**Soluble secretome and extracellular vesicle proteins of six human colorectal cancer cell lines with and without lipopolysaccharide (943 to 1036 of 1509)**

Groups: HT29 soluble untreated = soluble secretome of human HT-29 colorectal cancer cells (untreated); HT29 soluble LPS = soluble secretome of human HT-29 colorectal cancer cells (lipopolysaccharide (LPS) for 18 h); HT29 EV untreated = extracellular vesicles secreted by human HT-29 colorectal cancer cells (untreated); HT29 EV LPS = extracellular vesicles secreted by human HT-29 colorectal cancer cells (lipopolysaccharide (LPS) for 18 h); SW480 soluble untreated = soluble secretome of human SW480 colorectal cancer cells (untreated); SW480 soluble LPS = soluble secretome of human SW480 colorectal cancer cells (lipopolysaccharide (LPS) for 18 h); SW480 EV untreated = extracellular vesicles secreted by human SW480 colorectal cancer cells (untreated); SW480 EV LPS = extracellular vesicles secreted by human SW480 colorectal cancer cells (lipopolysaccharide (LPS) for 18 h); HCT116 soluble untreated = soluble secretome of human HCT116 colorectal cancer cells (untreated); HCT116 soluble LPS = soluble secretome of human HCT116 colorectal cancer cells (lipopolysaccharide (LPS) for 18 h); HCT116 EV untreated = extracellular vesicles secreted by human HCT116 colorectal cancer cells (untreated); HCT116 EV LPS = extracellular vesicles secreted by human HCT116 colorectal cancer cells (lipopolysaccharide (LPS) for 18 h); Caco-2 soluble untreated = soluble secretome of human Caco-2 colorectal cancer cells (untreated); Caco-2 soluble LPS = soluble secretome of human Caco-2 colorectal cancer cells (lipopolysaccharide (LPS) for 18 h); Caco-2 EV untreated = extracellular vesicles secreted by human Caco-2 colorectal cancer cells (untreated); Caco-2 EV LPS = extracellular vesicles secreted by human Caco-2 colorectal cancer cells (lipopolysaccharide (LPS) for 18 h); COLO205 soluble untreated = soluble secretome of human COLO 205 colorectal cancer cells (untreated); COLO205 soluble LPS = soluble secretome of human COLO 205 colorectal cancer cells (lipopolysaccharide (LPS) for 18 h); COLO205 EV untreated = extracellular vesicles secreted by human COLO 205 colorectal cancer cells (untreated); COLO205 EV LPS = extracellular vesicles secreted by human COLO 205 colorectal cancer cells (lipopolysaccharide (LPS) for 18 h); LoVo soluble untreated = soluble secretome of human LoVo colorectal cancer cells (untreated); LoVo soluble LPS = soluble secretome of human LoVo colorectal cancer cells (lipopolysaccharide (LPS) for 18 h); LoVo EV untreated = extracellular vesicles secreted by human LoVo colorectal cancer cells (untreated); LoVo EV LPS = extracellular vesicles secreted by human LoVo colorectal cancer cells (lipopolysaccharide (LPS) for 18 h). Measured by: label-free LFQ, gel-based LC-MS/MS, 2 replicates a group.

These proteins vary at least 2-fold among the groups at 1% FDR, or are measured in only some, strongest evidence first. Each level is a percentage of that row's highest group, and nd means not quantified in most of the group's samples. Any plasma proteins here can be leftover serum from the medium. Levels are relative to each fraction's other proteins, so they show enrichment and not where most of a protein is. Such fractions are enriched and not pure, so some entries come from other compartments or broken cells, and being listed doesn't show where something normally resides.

gene,protein,HT29 soluble untreated,HT29 soluble LPS,HT29 EV untreated,HT29 EV LPS,SW480 soluble untreated,SW480 soluble LPS,SW480 EV untreated,SW480 EV LPS,HCT116 soluble untreated,HCT116 soluble LPS,HCT116 EV untreated,HCT116 EV LPS,Caco-2 soluble untreated,Caco-2 soluble LPS,Caco-2 EV untreated,Caco-2 EV LPS,COLO205 soluble untreated,COLO205 soluble LPS,COLO205 EV untreated,COLO205 EV LPS,LoVo soluble untreated,LoVo soluble LPS,LoVo EV untreated,LoVo EV LPS
HSPA4,Heat shock 70 kDa protein 4,47,43,28,18,67,61,36,34,61,51,13,13,47,47,22,23,45,44,24,23,92,100,51,40
ACAT2,"Acetyl-CoA acetyltransferase, cytosolic",67,44,27,28,53,42,28,27,31,35,7,14,70,60,41,17,30,25,16,10,94,100,19,28
GDI1,Rab GDP dissociation inhibitor alpha,59,53,17,21,29,24,12,16,95,100,13,14,15,9,9,nd,47,51,20,17,30,38,13,5
RTN4,Reticulon-4,31,37,38,47,nd,nd,13,nd,10,17,22,53,33,46,71,100,16,29,40,32,18,19,24,36
LMNB2,Lamin-B2,33,31,7,11,48,51,nd,11,100,91,10,31,98,85,nd,nd,55,49,nd,nd,38,30,8,8
RPS26/RPS26P11,Small ribosomal subunit protein eS26,8,9,37,48,16,15,nd,nd,12,17,76,47,21,22,nd,nd,11,11,28,nd,9,13,100,46
PURA,Transcriptional activator protein Pur-alpha,53,41,nd,nd,40,42,31,28,26,25,13,nd,59,69,nd,nd,31,26,16,nd,89,87,100,91
TSPAN6,Tetraspanin-6,nd,nd,36,51,nd,nd,13,36,nd,7,49,51,8,13,100,86,20,10,41,49,nd,3,55,64
TUBB4B,Tubulin beta-4B chain,35,30,61,97,53,49,100,92,30,31,96,88,75,63,76,82,22,26,74,57,16,17,46,48
RPS6KA3/MAST3/MAST1/…,Ribosomal protein S6 kinase alpha-3,nd,5,nd,32,nd,nd,23,19,nd,nd,nd,nd,22,11,88,100,nd,nd,26,34,nd,nd,11,22
GPA33,Cell surface A33 antigen,nd,nd,nd,nd,nd,nd,nd,nd,nd,nd,nd,nd,5,nd,nd,12,nd,nd,3,nd,nd,nd,84,100
LDHA,L-lactate dehydrogenase A chain,62,71,37,27,68,78,43,32,67,68,35,29,60,46,25,18,65,53,27,7,100,99,25,30
SYNGR2,Synaptogyrin-2,11,nd,95,100,nd,nd,16,16,7,7,38,44,nd,nd,56,66,20,7,16,56,8,nd,100,83
GPRC5C,G-protein coupled receptor family C group 5 member C,nd,nd,22,12,nd,nd,74,72,nd,nd,nd,nd,nd,nd,100,88,nd,nd,28,43,nd,nd,3,9
GANAB,Neutral alpha-glucosidase AB,23,21,20,21,39,36,22,26,20,19,14,12,100,94,39,53,24,18,22,17,15,20,19,25
EIF2B1,Translation initiation factor eIF2B subunit alpha,41,64,13,7,26,25,9,nd,37,23,17,23,14,11,nd,nd,40,26,15,nd,100,64,23,28
SEC31A,Protein transport protein Sec31A,60,56,22,23,8,nd,14,nd,nd,nd,nd,nd,96,100,56,55,45,29,31,17,51,39,53,46
ATP5F1B,"ATP synthase F(1) complex subunit beta, mitochondrial",11,12,25,18,33,30,17,7,8,10,19,26,46,50,nd,18,12,14,9,nd,100,93,92,87
SELENBP1,Methanethiol oxidase,44,50,47,32,nd,nd,nd,nd,nd,nd,nd,nd,100,72,nd,nd,38,46,5,nd,nd,nd,nd,nd
UBLCP1,Ubiquitin-like domain-containing CTD phosphatase 1,10,10,nd,nd,19,24,6,nd,100,79,nd,15,32,21,nd,nd,26,15,nd,nd,34,42,nd,nd
MYORG,Myogenesis-regulating glycosidase,nd,nd,6,15,nd,nd,nd,nd,nd,nd,nd,12,nd,nd,83,100,nd,nd,nd,6,nd,nd,nd,nd
ADAM17,Disintegrin and metalloproteinase domain-containing protein 17,35,37,12,19,21,39,24,18,16,18,7,25,14,13,19,18,67,100,23,52,19,19,6,15
RPL13,Large ribosomal subunit protein eL13,8,4,78,50,9,10,13,16,4,4,17,23,7,8,15,22,nd,nd,9,4,5,3,100,29
PPM1G,Protein phosphatase 1G,15,20,23,nd,100,76,16,56,67,78,11,27,14,35,nd,nd,45,71,6,nd,27,27,45,8
GARS1,Glycine--tRNA ligase,82,67,83,65,79,70,95,100,88,93,65,60,19,18,28,28,88,78,64,57,79,76,76,89
PLD3,5'-3' exonuclease PLD3,13,6,nd,nd,19,17,nd,nd,9,11,nd,19,38,38,100,49,nd,18,nd,22,nd,nd,nd,nd
PSMD2,26S proteasome non-ATPase regulatory subunit 2,22,24,36,40,37,37,81,60,37,37,100,84,35,37,66,80,21,21,61,57,22,23,66,80
PGK1,Phosphoglycerate kinase 1,99,95,41,38,61,58,42,44,58,69,21,18,50,36,31,24,95,100,37,33,77,79,29,22
HDLBP,Vigilin,31,35,42,52,18,13,56,49,30,25,53,33,66,55,51,71,26,26,69,100,32,24,44,55
PRMT5,Protein arginine N-methyltransferase 5,20,17,31,18,27,35,35,45,73,70,100,62,20,11,nd,25,27,11,39,33,35,38,64,79
LTBP1,Latent-transforming growth factor beta-binding protein 1,11,9,nd,nd,14,9,nd,nd,14,11,17,10,25,21,nd,nd,7,21,nd,nd,87,70,100,88
CHMP4C,Charged multivesicular body protein 4c,nd,nd,24,26,nd,nd,8,23,nd,nd,nd,8,nd,nd,100,80,nd,nd,23,30,nd,nd,39,7
DDX42,ATP-dependent RNA helicase DDX42,45,52,24,nd,54,55,34,17,83,100,53,57,39,48,nd,nd,74,53,24,14,89,94,96,23
ST13/ST13P5/ST13P4,Hsc70-interacting protein,16,29,15,16,47,49,31,26,100,92,27,33,40,49,87,69,55,59,32,57,57,78,23,25
OAT,"Ornithine aminotransferase, mitochondrial",nd,8,nd,nd,26,15,nd,nd,15,13,24,14,44,49,100,99,15,nd,nd,nd,nd,nd,nd,nd
GEMIN5,Gem-associated protein 5,26,33,26,40,63,54,75,60,97,96,41,59,6,12,nd,19,18,16,58,59,55,70,100,73
CPPED1,Serine/threonine-protein phosphatase CPPED1,nd,nd,nd,nd,54,51,nd,nd,22,9,nd,nd,100,84,51,nd,14,12,nd,nd,24,22,nd,nd
EML2,Echinoderm microtubule-associated protein-like 2,100,97,73,59,36,50,22,nd,82,67,15,16,11,7,nd,nd,46,39,16,14,60,50,27,nd
H4C1,Histone H4,6,4,57,26,46,40,6,52,22,27,61,65,56,71,53,56,43,64,100,94,7,9,35,31
PTGES3,Prostaglandin E synthase 3,20,35,26,32,56,59,4,36,94,92,51,58,36,38,nd,6,39,65,24,18,100,48,11,11
NAA25,"N-alpha-acetyltransferase 25, NatB auxiliary subunit",90,71,13,nd,64,34,16,6,79,58,nd,14,53,50,nd,nd,54,33,nd,nd,73,100,18,9
CUL3,Cullin-3,43,32,50,46,24,26,55,50,36,36,60,64,16,14,nd,21,25,21,60,67,100,87,81,99
SNRPB/SNRPN,Small nuclear ribonucleoprotein-associated proteins B and B',86,85,21,27,84,58,16,12,77,86,31,38,64,75,8,9,100,80,9,16,73,90,27,28
ILK,Scaffold protein ILK,nd,nd,26,39,5,nd,100,99,nd,nd,24,30,nd,nd,24,21,nd,nd,19,46,nd,nd,9,24
APEH,Acylamino-acid-releasing enzyme,82,62,48,27,73,79,19,34,93,100,21,16,83,71,42,34,51,42,13,18,88,79,46,18
NAMPT,Nicotinamide phosphoribosyltransferase,33,38,34,22,92,100,51,60,35,36,22,17,55,48,25,20,35,42,26,30,24,38,25,28
RRM1,Ribonucleoside-diphosphate reductase large subunit,43,57,73,93,43,34,50,49,82,93,100,87,17,19,nd,44,46,54,95,86,9,9,25,44
API5,Apoptosis inhibitor 5,57,80,18,14,70,64,12,17,56,58,26,16,70,72,13,25,68,53,8,14,98,100,45,45
RPL23,Large ribosomal subunit protein uL14,22,29,42,35,28,36,nd,6,23,31,100,36,23,30,nd,33,14,20,nd,12,19,24,44,26
BAG5,BAG family molecular chaperone regulator 5,nd,nd,10,13,nd,nd,nd,29,nd,nd,15,12,nd,nd,18,18,nd,nd,81,100,nd,nd,6,nd
PSPH,Phosphoserine phosphatase,75,64,20,18,94,93,nd,19,31,24,nd,16,85,100,6,nd,42,45,12,nd,70,69,11,nd
PRDX5,"Peroxiredoxin-5, mitochondrial",51,45,18,21,34,32,nd,nd,62,62,16,47,30,36,6,10,73,100,14,14,72,22,7,9
NAGLU,Alpha-N-acetylglucosaminidase,61,61,24,nd,89,84,nd,44,21,18,nd,nd,100,81,nd,nd,48,43,nd,nd,9,13,nd,nd
STRA6,Receptor for retinol uptake STRA6,nd,nd,25,nd,nd,nd,100,60,nd,nd,nd,nd,nd,nd,nd,nd,nd,nd,5,nd,nd,nd,nd,nd
RAB5B,Ras-related protein Rab-5B,16,15,60,60,15,20,nd,41,10,nd,nd,27,24,33,100,58,10,13,32,25,10,10,30,51
FCGBP,IgGFc-binding protein,95,80,34,nd,nd,nd,nd,nd,nd,nd,nd,nd,nd,nd,nd,nd,4,nd,nd,nd,100,96,62,nd
BASP1,Brain acid soluble protein 1,nd,nd,nd,nd,nd,nd,nd,nd,nd,nd,nd,nd,nd,4,100,70,nd,nd,nd,nd,nd,nd,nd,nd
TTLL12,Tubulin--tyrosine ligase-like protein 12,17,22,53,57,37,41,90,80,51,48,100,88,18,20,53,34,20,9,37,38,nd,nd,nd,nd
FKBP2,Peptidyl-prolyl cis-trans isomerase FKBP2,28,22,4,nd,12,12,nd,nd,28,36,nd,16,100,61,nd,nd,19,27,nd,nd,33,15,nd,nd
EIF6,Eukaryotic translation initiation factor 6,67,66,47,31,93,100,12,42,90,74,37,56,78,84,13,12,46,63,20,10,61,65,14,16
WARS1,"Tryptophan--tRNA ligase, cytoplasmic",100,77,52,27,75,69,39,34,72,70,18,21,37,29,8,nd,74,71,19,7,46,71,20,17
ABHD10,"Palmitoyl-protein thioesterase ABHD10, mitochondrial",41,35,12,13,nd,nd,nd,nd,100,81,53,25,24,26,nd,nd,50,56,10,nd,45,69,10,nd
LYPLAL1,Lysophospholipase-like protein 1,21,29,22,nd,nd,10,16,nd,72,66,37,100,nd,6,nd,nd,12,15,nd,nd,12,23,nd,nd
MCM2,DNA replication licensing factor MCM2,35,37,37,37,61,54,79,67,50,57,99,100,37,44,68,79,50,42,75,71,8,14,18,33
MPZL2,Myelin protein zero-like protein 2,nd,nd,12,8,4,6,46,100,nd,nd,nd,nd,10,6,20,20,nd,nd,11,11,nd,nd,4,5
CCN2,CCN family member 2,26,24,nd,nd,5,nd,nd,nd,91,100,39,22,24,19,nd,nd,13,11,nd,nd,16,12,nd,nd
PPIC,Peptidyl-prolyl cis-trans isomerase C,53,20,9,12,nd,18,nd,22,32,22,nd,55,72,100,nd,nd,23,14,6,nd,25,33,nd,nd
INSR,Insulin receptor,nd,8,25,38,nd,nd,95,54,nd,nd,30,30,17,17,100,70,9,nd,26,40,nd,nd,51,63
SNRPE,Small nuclear ribonucleoprotein E,54,75,22,24,100,75,nd,nd,76,87,nd,19,76,49,nd,nd,31,44,nd,nd,76,91,16,8
SLC43A2,Large neutral amino acids transporter small subunit 4,nd,nd,nd,nd,nd,nd,nd,nd,nd,nd,nd,nd,nd,nd,100,76,nd,nd,7,12,nd,nd,nd,nd
SCRN1,Secernin-1,35,45,23,9,93,91,63,97,45,42,nd,33,100,97,37,33,19,42,nd,nd,17,18,nd,nd
RAB1B/RAB1C,Ras-related protein Rab-1B,29,25,88,100,14,15,30,37,15,17,16,44,27,37,39,40,20,24,12,15,16,10,66,32
PLS1,Plastin-1,71,63,85,60,44,54,34,32,33,37,14,23,33,27,62,37,75,55,83,89,96,100,62,59
SMC4,Structural maintenance of chromosomes protein 4,9,16,39,42,30,23,100,79,10,4,30,14,16,17,28,71,9,9,30,38,13,14,77,75
TUBA4A,Tubulin alpha-4A chain,24,39,37,53,39,57,100,88,20,13,39,43,63,42,80,50,10,18,44,52,12,12,30,35
MYH10,Myosin-10,nd,nd,15,7,13,nd,57,22,19,13,45,60,nd,nd,57,100,nd,nd,39,37,nd,7,25,7
STXBP1,Syntaxin-binding protein 1,nd,nd,27,nd,23,35,100,81,4,6,19,19,nd,nd,5,nd,nd,nd,nd,nd,nd,nd,nd,nd
CAPNS1/CAPNS2,Calpain small subunit 1,75,71,83,100,58,50,21,43,69,63,26,56,42,25,37,26,60,60,13,14,42,29,33,28
PTPA,Serine/threonine-protein phosphatase 2A activator,46,43,25,24,57,80,28,20,38,45,13,16,33,24,nd,21,57,36,21,12,76,100,17,27
CFL2,Cofilin-2,nd,nd,28,nd,52,52,36,nd,84,89,28,100,41,46,98,62,24,24,nd,nd,7,nd,nd,nd
CNBP,CCHC-type zinc finger nucleic acid binding protein,69,71,24,20,66,61,nd,27,100,74,nd,19,59,61,nd,nd,57,47,nd,nd,56,50,7,13
LRATD2,Protein LRATD2,20,7,37,72,nd,nd,nd,nd,nd,nd,nd,nd,nd,nd,nd,nd,19,12,100,75,nd,nd,nd,nd
SFN,14-3-3 protein sigma,80,61,69,58,85,81,71,38,93,100,78,54,20,8,8,9,58,54,18,23,54,42,43,26
HNRNPUL1,Heterogeneous nuclear ribonucleoprotein U-like protein 1,37,47,44,50,24,23,35,30,66,49,17,16,17,23,14,29,52,44,100,84,18,21,39,45
SOD2,"Superoxide dismutase [Mn], mitochondrial",17,17,nd,nd,18,19,nd,nd,22,12,nd,9,95,100,nd,nd,64,58,nd,nd,19,16,nd,nd
PFDN2,Prefoldin subunit 2,61,43,34,31,53,55,nd,nd,76,78,18,54,42,33,nd,nd,54,63,nd,nd,100,51,11,11
ADGRE5,Adhesion G protein-coupled receptor E5,nd,4,59,78,5,nd,100,61,nd,nd,62,68,nd,nd,37,35,nd,nd,82,60,nd,nd,28,29
KRT18,"Keratin, type I cytoskeletal 18",100,96,45,54,28,26,23,29,15,15,11,12,37,32,21,20,36,37,23,28,50,49,38,37
HPSE,Heparanase,nd,nd,nd,nd,nd,nd,nd,nd,11,13,nd,nd,nd,nd,nd,nd,nd,nd,nd,nd,78,100,35,nd
ANO1,Anoctamin-1,nd,nd,23,48,nd,nd,100,55,nd,nd,nd,nd,nd,nd,nd,nd,nd,nd,4,8,nd,nd,nd,nd
ACAT1,"Acetyl-CoA acetyltransferase, mitochondrial",nd,nd,nd,nd,33,25,8,36,15,28,nd,9,44,32,nd,nd,26,13,nd,nd,100,88,72,51
LAD1,Ladinin-1,37,29,14,17,12,nd,6,nd,13,13,nd,nd,62,58,nd,nd,38,28,45,70,75,100,22,nd
MARS1,"Methionine--tRNA ligase, cytoplasmic",34,36,46,62,34,35,80,51,23,22,58,52,35,34,42,78,19,17,78,71,20,24,77,100
FOLR1,Folate receptor alpha,nd,nd,nd,nd,nd,nd,nd,nd,nd,nd,nd,nd,6,nd,100,65,nd,nd,nd,nd,nd,nd,nd,nd